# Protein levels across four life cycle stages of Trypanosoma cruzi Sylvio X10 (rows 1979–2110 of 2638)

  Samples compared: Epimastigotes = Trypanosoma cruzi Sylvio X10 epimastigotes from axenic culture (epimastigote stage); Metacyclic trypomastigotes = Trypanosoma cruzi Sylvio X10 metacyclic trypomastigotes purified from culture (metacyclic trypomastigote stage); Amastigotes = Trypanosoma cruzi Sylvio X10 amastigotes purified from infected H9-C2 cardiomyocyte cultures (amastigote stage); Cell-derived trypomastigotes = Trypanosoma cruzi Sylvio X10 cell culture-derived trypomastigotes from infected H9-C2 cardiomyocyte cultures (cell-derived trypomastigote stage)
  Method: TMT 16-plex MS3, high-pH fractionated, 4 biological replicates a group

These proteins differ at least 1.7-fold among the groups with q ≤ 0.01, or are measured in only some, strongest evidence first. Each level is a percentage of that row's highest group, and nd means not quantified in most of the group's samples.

symbol	protein	Epimastigotes	Metacyclic trypomastigotes	Amastigotes	Cell-derived trypomastigotes
TCDM_04928	FCP1 homology domain-containing protein	79	100	53	42
TCDM_08783	Phosphatidylinositol 4-phosphate 5-kinase	33	100	37	65
Tc00.1047053510729.90	Protein FAM184A/B N-terminal domain-containing protein	78	100	40	66
C3747_60g97	Leucine-rich repeat protein (LRRP)	52	100	36	82
TCDM_01302	Uncharacterized protein	100	59	74	50
C4B63_18g204	3-hydroxy-3-methylglutaryl coenzyme A reductase	100	56	53	45
C3747_1g240	Putative mitochondrial phosphate transporter	100	78	40	81
TCDM_01572	Heat shock protein	75	48	100	71
C3747_181g50	Putative GTP-binding protein	100	94	51	45
C4B63_3g1102	OTU domain-containing protein	47	65	100	45
C4B63_4g477	RNA helicase	45	66	100	72
C4B63_21g87	ZC3H15/TMA46 family C-terminal domain-containing protein	81	39	82	100
C4B63_127g35	Putative peptidase	100	46	49	71
C3747_258g5	Ankyrin repeat protein	43	100	31	50
C4B63_43g1033c	Uncharacterized protein	39	50	52	100
C4B63_49g65	Putative farnesyl pyrophosphate synthase	100	66	50	65
C4B63_16g319	Uncharacterized protein	67	44	77	100
C4B63_32g260	B30.2/SPRY domain-containing protein	66	36	100	76
TCDM_00642	methylcrotonoyl-CoA carboxylase	100	88	69	50
Tc00.1047053511047.40	NADH-cytochrome b5 reductase	100	69	39	60
PEPM	phosphoenolpyruvate mutase	60	51	100	92
C4B63_40g18	oxoglutarate dehydrogenase (succinyl-transferring)	50	100	93	54
Tc00.1047053506247.310	Cytochrome b5 heme-binding domain-containing protein	62	53	100	39
TCDM_07969	Kinesin	58	51	100	54
C4B63_128g56	Putative Nudix hydrolase 2	36	61	100	76
C3747_234g49	Trypanosoma Tc-38 (p38) protein domain-containing protein	47	74	100	82
C4B63_83g72	Putative replication Factor A 28 kDa subunit	82	46	100	47
C3747_470g2	Dynein axonemal intermediate chain 4	43	100	39	60
TCDM_01515	dTDP-glucose 4,6-dehydratase	64	43	100	51
TCDM_06598	Retrotransposon hot spot (RHS) protein	100	46	43	33
C3747_57g54	PDZ domain-containing protein	87	43	100	80
C4B63_105g68	Putative retrotransposon hot spot (RHS) protein	100	91	46	44
C4B63_97g19	Pyruvate dehydrogenase E1 component subunit alpha	89	100	81	54
C3747_25g32	Glycosyl hydrolase	62	60	100	46
TCDM_07356	Uncharacterized protein	100	39	62	48
TCDM_01587	MYND-type domain-containing protein	100	69	46	66
C4B63_4g324	Aconitate hydratase	51	100	90	71
TCDM_00039	Uncharacterized protein	100	41	50	61
TCDM_03501	CUE domain-containing protein	100	54	43	55
TCDM_05902	PX domain-containing protein	55	48	100	57
C4B63_39g311	Nucleoporin	52	88	100	53
C4B63_93g77	Putative Suppressor of G2 allele of SKP1	90	47	63	100
TCDM_01672	Polyadenylate-binding protein	83	48	100	99
TCDM_04160	Mitochondrial RNA binding complex 1 subunit	100	48	60	59
ECC02_006157	Phosphatidylinositol 4-phosphate 5-kinase	45	100	38	56
TCDM_08788	ATPase	40	100	35	41
C4B63_28g54	Dynein intermediate chain 1, axonemal	32	100	33	72
Tc00.1047053511395.30	Serine/threonine-protein phosphatase 2A activator	79	100	58	50
Tc00.1047053511725.174	Sm protein G	44	47	100	52
Tc00.1047053504867.40	Acetyltransferase, putative	100	66	46	61
TCDM_03810	Leucine-rich repeat protein	35	100	60	94
TCDM_06318	Nudix hydrolase domain-containing protein	68	100	34	60
C4B63_2g22	Nucleoporin	53	92	100	55
MOQ_008948	Protein kinase, putative	62	83	100	45
C4B63_49g183	Uncharacterized protein	43	59	100	46
TCDM_00169	Cystathione gamma lyase	76	100	41	41
Tc00.1047053508693.20	DNA topoisomerase I	49	57	100	87
TCDM_01142	Protein kinase	71	100	81	43
Tc00.1047053506295.160	3-methyl-2-oxobutanoate dehydrogenase (2-methylpropanoyl-transferring)	81	100	88	43
C4B63_18g183	Putative damage-specific DNA binding protein	100	79	38	72
C4B63_18g2	Putative L-threonine 3-dehydrogenase	100	65	30	92
TCDM_12384	Retrotransposon hot spot (RHS) protein	38	65	100	67
C3747_9g218	Pumilio-repeat, RNA-binding protein	66	80	100	48
C4B63_48g31	Uncharacterized protein	100	52	60	45
C3747_43g219	Major facilitator superfamily domain-containing protein 1	100	97	65	38
C4B63_42g245	Protein YIPF	50	58	100	45
C4B63_2g38	Uncharacterized protein	100	57	79	41
MOQ_005266	E3 ubiquitin-protein ligase	100	44	45	59
C4B63_9g456	Putative AMP deaminase	61	100	30	68
C4B63_339g2	Putative cytidine deaminase-like protein	42	100	97	86
TCDM_03998	(d)CMP kinase	50	100	40	52
C4B63_11g98	TRF-Interacting Factor 2	91	90	100	49
C4B63_44g129	PPM-type phosphatase domain-containing protein	51	53	100	36
C4B63_173g8	Putative small GTP-binding protein RAB6	60	42	100	69
C4B63_42g80	Succinate dehydrogenase assembly factor 2, mitochondrial	100	47	80	78
Tc00.1047053507053.10	50S ribosomal protein L7Ae, putative	34	62	100	60
tccb	Cathepsin B-like protease	77	100	82	40
TCDM_03646	Vacuolar ATP synthase subunit d	100	40	53	47
C4B63_13g157	Putative elongation factor 2	100	62	51	89
TCDM_05540	Cytoskeleton-associated protein CAP5.5	51	100	88	76
C4B63_63g10	Elks delta-like protein	100	55	58	45
C4B63_79g87	phosphoglucomutase (alpha-D-glucose-1,6-bisphosphate-dependent)	45	100	33	80
C4B63_19g195	Nuclear pore complex protein 158	74	100	86	53
C3747_202g17	Putative translation initiation factor EIF-2b alpha subunit	100	62	48	52
Tc00.1047053506925.150	Protein phosphatase, putative	100	55	55	54
C3747_1g407	Present in the outer mitochondrial membrane proteome 13	100	74	62	46
Tc00.1047053507129.10	Actin 2, putative	100	42	48	46
C3747_10g328	NADAR domain-containing protein	75	100	44	90
Tc00.1047053508723.24	J domain-containing protein	35	100	64	64
C4B63_17g282	SPRY domain-containing protein	58	87	100	46
TCDM_01418	Intraflagellar transport complex B protein 46 C terminal-domain-containing protein	92	100	75	52
Tc00.1047053508851.200	NUP-1 protein	70	87	100	40
C4B63_8g471	J domain-containing protein	100	100	82	51
ECC02_007016	TFIIS N-terminal domain-containing protein	100	49	56	49
C4B63_2g767	EF-hand domain-containing protein	31	59	100	70
TCDM_03952	Uncharacterized protein	100	40	63	66
TCDM_05590	Hypoxanthine-guanine phosphoribosyltransferase	100	50	48	78
C4B63_78g39	Putative RNA-editing complex protein	100	55	40	49
C3747_23g851c	ACB domain-containing protein	44	44	100	66
C4B63_28g29	Uncharacterized protein	55	38	100	70
C4B63_19g723c	Protein G4	47	73	100	51
MOQ_010232	Amidase domain-containing protein	72	100	64	40
C3747_106g25	Putative eukaryotic translation initiation factor 1A	100	53	47	69
C4B63_16g272	Centrosomal protein of 162 kDa	53	71	100	46
C3747_1g429	HIT-type domain-containing protein	100	36	76	51
C4B63_8g48	Putative dynein arm light chain	43	100	41	67
C4B63_48g160	Putative mitochondrial RNA binding complex 1 subunit	100	43	61	55
EF-1alpha	Elongation factor 1-alpha	77	60	51	100
C3747_133g203c	Putative calpain-like cysteine peptidase	100	78	55	46
MOQ_000389	Dynein intermediate chain, putative	43	100	38	61
C3747_172g69	Putative GTP-binding protein	66	55	100	44
C3747_104g77	Putative small glutamine-rich tetratricopeptide repeat protein	100	43	90	78
C4B63_40g91	2-methoxy-6-polyprenyl-1,4-benzoquinol methylase, mitochondrial	98	100	64	49
TCDM_10529	3,2-trans-enoyl-CoA isomerase	100	66	49	45
C4B63_48g103	CCAAT-binding factor domain-containing protein	100	36	63	59
MOQ_005557	Paraflagellar rod component, putative	34	100	40	68
C4B63_4g258	proline--tRNA ligase	53	73	100	79
C4B63_39g340	Putative replication factor C, subunit 4	100	35	84	53
C4B63_2g54	Pru domain-containing protein	49	100	37	70
C3747_11g389	Putative mitochondrial carrier protein	56	100	72	49
TCDM_02993	C3H1-type domain-containing protein	100	40	91	45
C3747_60g154	Coiled-coil domain-containing protein 40	58	100	36	79
C4B63_43g863c	BolA-like protein	38	47	100	71
C4B63_65g17	Putative retrotransposon hot spot protein (RHS,)	54	55	100	70
C3747_117g71	RNA helicase	65	62	100	57
C4B63_12g24	ferroxidase	100	62	77	44
C3747_44g21	Putative cytoplasmic translation machinery associated protein	100	68	49	58
Tc00.1047053510911.50	Glycine cleavage system P protein	100	66	51	45
TCDM_14490	QA-SNARE protein	51	45	100	49
Tc00.1047053506235.10	Eukaryotic translation initiation factor 5B	100	47	66	87
Tc00.1047053506943.130	Uncharacterized protein	100	68	49	87
ECC02_001381	Cystathione gamma lyase	88	100	37	55